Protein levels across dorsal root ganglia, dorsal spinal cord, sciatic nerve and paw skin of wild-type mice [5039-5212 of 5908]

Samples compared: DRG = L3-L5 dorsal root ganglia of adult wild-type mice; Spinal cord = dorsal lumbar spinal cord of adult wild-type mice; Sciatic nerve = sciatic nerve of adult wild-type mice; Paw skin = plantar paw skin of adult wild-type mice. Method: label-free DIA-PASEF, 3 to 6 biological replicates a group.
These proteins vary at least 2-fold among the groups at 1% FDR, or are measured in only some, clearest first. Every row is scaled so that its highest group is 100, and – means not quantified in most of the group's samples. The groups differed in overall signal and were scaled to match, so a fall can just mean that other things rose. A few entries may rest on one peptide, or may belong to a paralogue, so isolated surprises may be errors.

| gene | description | DRG | Spinal cord | Sciatic nerve | Paw skin |
| --- | --- | --- | --- | --- | --- |
| Etfb | Electron transfer flavoprotein subunit beta | 82 | 88 | 100 | 47 |
| Tubb4b | Tubulin beta-4B chain | 68 | 90 | 100 | 50 |
| Ulk1 | Serine/threonine-protein kinase ULK1 | 37 | 100 | – | 79 |
| Casz1 | Zinc finger protein castor homolog 1 | 40 | – | – | 100 |
| Slc5a7 | High affinity choline transporter 1 | 34 | 100 | – | – |
| Eif4b | Eukaryotic translation initiation factor 4B | 68 | 48 | 66 | 100 |
| Tenm2 | Teneurin-2 | 100 | 46 | 52 | – |
| Itm2b | Integral membrane protein 2B | 48 | 53 | 42 | 100 |
| Hddc2 | 5'-deoxynucleotidase HDDC2 | 48 | 89 | 100 | 70 |
| Abhd3 | Phospholipase ABHD3 | 49 | 100 | – | – |
| Tarbp2 | RISC-loading complex subunit TARBP2 | 100 | – | – | 43 |
| Lysmd1/Lysmd2 | LysM and putative peptidoglycan-binding domain-containing protein 1 | – | 100 | 47 | – |
| Trim7 | E3 ubiquitin-protein ligase TRIM7 | 23 | – | – | 100 |
| Gpatch11 | G patch domain-containing protein 11 | 100 | 74 | 53 | 36 |
| Ppp1r11 | E3 ubiquitin-protein ligase PPP1R11 | 51 | 100 | 67 | 41 |
| Bcl2l1 | Bcl-2-like protein 1 | 75 | 100 | 78 | 42 |
| Myd88 | Myeloid differentiation primary response protein MyD88 | 100 | – | – | 42 |
| Myl12b/Myl9 | Myosin regulatory light chain 12B | 47 | 45 | 92 | 100 |
| Gsk3a/Gsk3b | Glycogen synthase kinase-3 alpha | 60 | 100 | 60 | 47 |
| Grip1 | Glutamate receptor-interacting protein 1 | 40 | 100 | – | – |
| Tmem38a | Trimeric intracellular cation channel type A | 100 | 34 | 73 | – |
| Mfap1a/Mfap1b | Microfibrillar-associated protein 1A | 100 | 91 | 64 | 48 |
| Sult1a1 | Sulfotransferase 1A1 | 37 | – | 100 | 34 |
| Rex1bd | Required for excision 1-B domain-containing protein | 100 | 34 | 74 | – |
| Ormdl3 | ORM1-like protein 3 | 64 | 42 | 100 | 74 |
| Nexn | Nexilin | 99 | 71 | 100 | 45 |
| Snip1 | Smad nuclear-interacting protein 1 | 38 | – | – | 100 |
| Shank3 | SH3 and multiple ankyrin repeat domains protein 3 | – | 100 | 37 | – |
| Cnot11 | CCR4-NOT transcription complex subunit 11 | 63 | 46 | 43 | 100 |
| Nkrf | NF-kappa-B-repressing factor | 97 | 49 | – | 100 |
| Rhbdd2 | Rhomboid domain-containing protein 2 | 29 | 100 | – | – |
| Mief1 | Mitochondrial dynamics protein MID51 | 42 | 100 | – | – |
| Slfn5 | Schlafen family member 5 | 35 | – | 100 | 50 |
| Tstd3 | Thiosulfate sulfurtransferase/rhodanese-like domain-containing protein 3 | 40 | 100 | – | – |
| Nhlrc3 | NHL repeat-containing protein 3 | 45 | 62 | 80 | 100 |
| Mms19 | MMS19 nucleotide excision repair protein homolog | 100 | 74 | 98 | 46 |
| Golph3l | Golgi phosphoprotein 3-like | 99 | 45 | 65 | 100 |
| Dok1 | Docking protein 1 | 45 | – | 100 | 36 |
| Ptdss2 | Phosphatidylserine synthase 2 | 100 | 78 | 46 | – |
| Tenm4 | Teneurin-4 | – | 100 | – | 30 |
| Carmil3 | Capping protein, Arp2/3 and myosin-I linker protein 3 | 100 | 55 | 46 | – |
| Selenot | Thioredoxin reductase-like selenoprotein T | 99 | 100 | 47 | 89 |
| Atp11b | Phospholipid-transporting ATPase IF | 29 | 100 | – | 78 |
| Poglut2 | Protein O-glucosyltransferase 2 | 50 | – | 100 | 28 |
| Rnd3 | Rho-related GTP-binding protein RhoE | 96 | 42 | 100 | 86 |
| Slc7a14 | Solute carrier family 7 member 14 | 100 | 94 | 48 | – |
| H2-DMa | Class II histocompatibility antigen, M alpha chain | 37 | – | 100 | 60 |
| Pycr3 | Pyrroline-5-carboxylate reductase 3 | 65 | 100 | 90 | 45 |
| Klhl40 | Kelch-like protein 40 | – | – | 100 | 17 |
| Tbc1d8b | TBC1 domain family member 8B | 54 | 50 | 84 | 100 |
| Tnfaip8l1 | Tumor necrosis factor alpha-induced protein 8-like protein 1 | 100 | – | 27 | – |
| Gnpnat1 | Glucosamine 6-phosphate N-acetyltransferase | 52 | 46 | 98 | 100 |
| Ccdc127 | Coiled-coil domain-containing protein 127 | 51 | 100 | 45 | – |
| Kpna4 | Importin subunit alpha-3 | 100 | 69 | 96 | 44 |
| Arhgef6/Arhgef7 | Rho guanine nucleotide exchange factor 6 | 65 | 65 | 100 | 47 |
| Cdk17 | Cyclin-dependent kinase 17 | 46 | 79 | 100 | – |
| Cep43 | Centrosomal protein 43 | 31 | – | – | 100 |
| Mapk12 | Mitogen-activated protein kinase 12 | 38 | – | 100 | 79 |
| Reck | Reversion-inducing cysteine-rich protein with Kazal motifs | 49 | – | 100 | 52 |
| Cdc34 | Ubiquitin-conjugating enzyme E2 R1 | 87 | 45 | 100 | – |
| Ube2a | Ubiquitin-conjugating enzyme E2 A | 44 | 54 | 100 | – |
| Jund | Transcription factor JunD | 50 | 37 | 89 | 100 |
| Eno1/Eno2/Eno3 | Alpha-enolase | 53 | 42 | 65 | 100 |
| Pbx1 | Pre-B-cell leukemia transcription factor 1 | 48 | 45 | 72 | 100 |
| Znf800 | Zinc finger protein 800 | 74 | 37 | – | 100 |
| Mpzl1 | Myelin protein zero-like protein 1 | 51 | 39 | 100 | – |
| Ppt2 | Lysosomal thioesterase PPT2 | 82 | 29 | – | 100 |
| Dstyk | Dual serine/threonine and tyrosine protein kinase | 45 | 100 | 68 | 63 |
| Slc25a35 | Solute carrier family 25 member 35 | 83 | 45 | 100 | 77 |
| Ankh | Mineralization regulator ANKH | 78 | 100 | 48 | – |
| Timm10b | Mitochondrial import inner membrane translocase subunit Tim10 B | 57 | 100 | 39 | – |
| Dmbt1 | Scavenger receptor cysteine-rich domain-containing protein DMBT1 | 35 | 100 | – | – |
| Hps1 | BLOC-3 complex member HPS1 | 100 | – | 45 | – |
| Fbxo42 | F-box only protein 42 | 53 | 58 | 100 | 44 |
| Kcnj13 | Inward rectifier potassium channel 13 | 45 | – | 100 | – |
| Glcci1 | Glucocorticoid-induced transcript 1 protein | 55 | 49 | 100 | – |
| Rdh13 | Retinol dehydrogenase 13 | 70 | 100 | 47 | 95 |
| Mrpl1 | Large ribosomal subunit protein uL1m | 80 | 100 | 54 | 49 |
| Cpeb4 | Cytoplasmic polyadenylation element-binding protein 4 | 100 | – | – | 38 |
| Lrch4 | Leucine-rich repeat and calponin homology domain-containing protein 4 | 59 | – | 100 | 44 |
| Cpb2 | Carboxypeptidase B2 | 38 | – | 100 | 74 |
| Tmem242 | Transmembrane protein 242 | 45 | 100 | – | – |
| Tnfaip8 | Tumor necrosis factor alpha-induced protein 8 | 46 | 56 | 100 | 95 |
| Cnot8 | CCR4-NOT transcription complex subunit 8 | 51 | 35 | 34 | 100 |
| Rps6kb1 | Ribosomal protein S6 kinase beta-1 | 39 | 64 | 100 | 69 |
| Lsr | Lipolysis-stimulated lipoprotein receptor | 36 | – | – | 100 |
| Lama1 | Laminin subunit alpha-1 | 49 | 100 | – | – |
| Nkain2 | Sodium/potassium-transporting ATPase subunit beta-1-interacting protein 2 | 43 | 55 | 100 | – |
| Ralyl | RNA-binding Raly-like protein | 100 | 50 | – | – |
| Slirp | SRA stem-loop-interacting RNA-binding protein, mitochondrial | 41 | 100 | – | – |
| Mitd1 | MIT domain-containing protein 1 | 54 | 36 | – | 100 |
| H1-4 | Histone H1.4 | 47 | 53 | 92 | 100 |
| Rabgap1l | Rab GTPase-activating protein 1-like | 100 | 70 | 86 | 48 |
| Fra10ac1 | Protein FRA10AC1 homolog | 64 | 46 | 35 | 100 |
| Hacd2 | Very-long-chain (3R)-3-hydroxyacyl-CoA dehydratase 2 | 33 | 100 | – | 71 |
| Taf6 | Transcription initiation factor TFIID subunit 6 | 34 | – | 55 | 100 |
| Coil | Coilin | 100 | 41 | – | 36 |
| Ppp1r1b | Protein phosphatase 1 regulatory subunit 1B | 39 | 61 | 44 | 100 |
| Ube2g1 | Ubiquitin-conjugating enzyme E2 G1 | 60 | 46 | 36 | 100 |
| Mapk8ip3/Spag9 | C-Jun-amino-terminal kinase-interacting protein 3 | 56 | 100 | 100 | – |
| Sfr1 | Swi5-dependent recombination DNA repair protein 1 homolog | 100 | 43 | – | 67 |
| Tmem167a | Protein kish-A | 75 | 100 | 35 | 76 |
| Zfand1 | AN1-type zinc finger protein 1 | 28 | 100 | – | 76 |
| Hacl1 | 2-hydroxyacyl-CoA lyase 1 | 41 | 55 | 48 | 100 |
| Pvalb | Parvalbumin alpha | 35 | 28 | 100 | 82 |
| Heatr5a | HEAT repeat-containing protein 5A | 46 | 52 | 77 | 100 |
| Ube2d2 | Ubiquitin-conjugating enzyme E2 D2 | 49 | 100 | 77 | – |
| Usp34 | Ubiquitin carboxyl-terminal hydrolase 34 | 65 | 39 | – | 100 |
| Pstk | L-seryl-tRNA(Sec) kinase | – | 47 | 95 | 100 |
| Arsb | Arylsulfatase B | 100 | 88 | 78 | 45 |
| Shc1 | SHC-transforming protein 1 | 95 | 38 | 82 | 100 |
| Matn2 | Matrilin-2 | 100 | – | 97 | 48 |
| Fsd1l | FSD1-like protein | 72 | 56 | 100 | – |
| Ankrd28 | Serine/threonine-protein phosphatase 6 regulatory ankyrin repeat subunit A | 46 | 87 | 64 | 100 |
| Pklr/Pkm | Pyruvate kinase PKLR | 49 | 100 | 100 | – |
| Rnf220 | E3 ubiquitin-protein ligase Rnf220 | 41 | 100 | – | – |
| Slc35e1 | Solute carrier family 35 member E1 | 100 | 44 | – | 51 |
| Pnpla7 | Patatin-like phospholipase domain-containing protein 7 | 56 | 44 | 100 | – |
| Rce1 | CAAX prenyl protease 2 | 68 | 35 | – | 100 |
| Arhgef4 | Rho guanine nucleotide exchange factor 4 | 44 | 100 | – | – |
| Saa4 | Serum amyloid A-4 protein | 32 | – | 100 | – |
| Lrrc8d | Volume-regulated anion channel subunit LRRC8D | 100 | 68 | 67 | 50 |
| Bace1 | Beta-secretase 1 | 47 | 100 | – | – |
| P33monox | Putative monooxygenase p33MONOX | 46 | 78 | 100 | – |
| Bin2 | Bridging integrator 2 | – | 53 | 25 | 100 |
| Tubb5 | Tubulin beta-5 chain | 57 | 50 | 100 | 58 |
| Pard3b | Partitioning defective 3 homolog B | 35 | – | 100 | – |
| Tubb3/Tubb4a/Tubb4b/… | Tubulin beta-3 chain | 46 | 79 | 100 | 73 |
| Wdr24 | GATOR2 complex protein WDR24 | 100 | 49 | 45 | – |
| Plekha2 | Pleckstrin homology domain-containing family A member 2 | 59 | 50 | 100 | 71 |
| Kifc3 | Kinesin-like protein KIFC3 | 32 | 63 | – | 100 |
| Arrdc1 | Arrestin domain-containing protein 1 | 69 | 43 | 100 | 100 |
| Snx19 | Sorting nexin-19 | 46 | 100 | – | – |
| Rabac1 | Prenylated Rab acceptor protein 1 | 100 | 36 | – | 57 |
| Coprs | Coordinator of PRMT5 and differentiation stimulator | 100 | 32 | – | – |
| Rbm12b1/Rbm12b2 | RNA-binding protein 12B-A | 100 | – | – | 37 |
| Tle5 | TLE family member 5 | 93 | 100 | 39 | 70 |
| Srp19 | Signal recognition particle 19 kDa protein | 100 | 53 | – | 41 |
| Litaf | Lipopolysaccharide-induced tumor necrosis factor-alpha factor homolog | 42 | 96 | 100 | – |
| Ak1 | Adenylate kinase isoenzyme 1 | 39 | 100 | 95 | 49 |
| Git2 | ARF GTPase-activating protein GIT2 | 63 | 46 | 52 | 100 |
| Vill | Villin-like protein | 44 | – | 100 | 95 |
| Ints14 | Integrator complex subunit 14 | 28 | – | – | 100 |
| Rac1 | Ras-related C3 botulinum toxin substrate 1 | 51 | 100 | 78 | 35 |
| Cldn19 | Claudin-19 | 45 | – | 100 | – |
| Orai1 | Calcium release-activated calcium channel protein 1 | 33 | 100 | – | – |
| Evi5 | Ecotropic viral integration site 5 protein | 49 | 58 | 100 | 48 |
| Camk4 | Calcium/calmodulin-dependent protein kinase type IV | 48 | 100 | – | – |
| Phyhd1 | Phytanoyl-CoA dioxygenase domain-containing protein 1 | – | 100 | 42 | – |
| Elac1 | Zinc phosphodiesterase ELAC protein 1 | 44 | 100 | – | – |
| Tubb4a/Tubb4b | Tubulin beta-4A chain | 76 | 95 | 100 | 39 |
| Hgfac | Hepatocyte growth factor activator serine protease | 32 | – | 100 | – |
| Crybb1 | Beta-crystallin B1 | 45 | 52 | 100 | – |
| Ndfip2 | NEDD4 family-interacting protein 2 | 100 | 45 | – | – |
| Enpp1 | Ectonucleotide pyrophosphatase/phosphodiesterase family member 1 | 100 | 54 | 79 | – |
| Kdm5c | Lysine-specific demethylase 5C | 35 | – | – | 100 |
| Fgfr1 | Fibroblast growth factor receptor 1 | 100 | 48 | 95 | – |
| Znf511 | Zinc finger protein 511 | 30 | – | – | 100 |
| Mif4gd | MIF4G domain-containing protein | 49 | 60 | 100 | 93 |
| Slc29a2 | Equilibrative nucleoside transporter 2 | 38 | 100 | – | – |
| Tmem209 | Transmembrane protein 209 | 100 | – | 68 | 44 |
| Retnla | Resistin-like alpha | – | – | 100 | 25 |
| Nab2 | NGFI-A-binding protein 2 | 48 | – | 50 | 100 |
| Yju2 | Splicing factor YJU2 | 33 | – | – | 100 |
| Lrrc8b | Volume-regulated anion channel subunit LRRC8B | 46 | 100 | 76 | – |
| Ap1g2 | AP-1 complex subunit gamma-like 2 | 48 | 46 | – | 100 |
| Evc2 | Limbin | 100 | – | 44 | – |
| Smpd2 | Sphingomyelin phosphodiesterase 2 | 78 | 69 | 49 | 100 |
| Vps37c | Vacuolar protein sorting-associated protein 37C | 100 | 86 | 49 | 50 |
| Nfatc2 | Nuclear factor of activated T-cells, cytoplasmic 2 | – | – | 33 | 100 |
| Ncf2 | Neutrophil cytosol factor 2 | – | – | 33 | 100 |
| Gnl2 | Nucleolar GTP-binding protein 2 | 35 | – | – | 100 |
| Lsm8 | U6 snRNA-associated Sm-like protein LSm8 | 54 | 81 | 50 | 100 |
| Sorcs2 | VPS10 domain-containing receptor SorCS2 | 100 | 57 | 55 | – |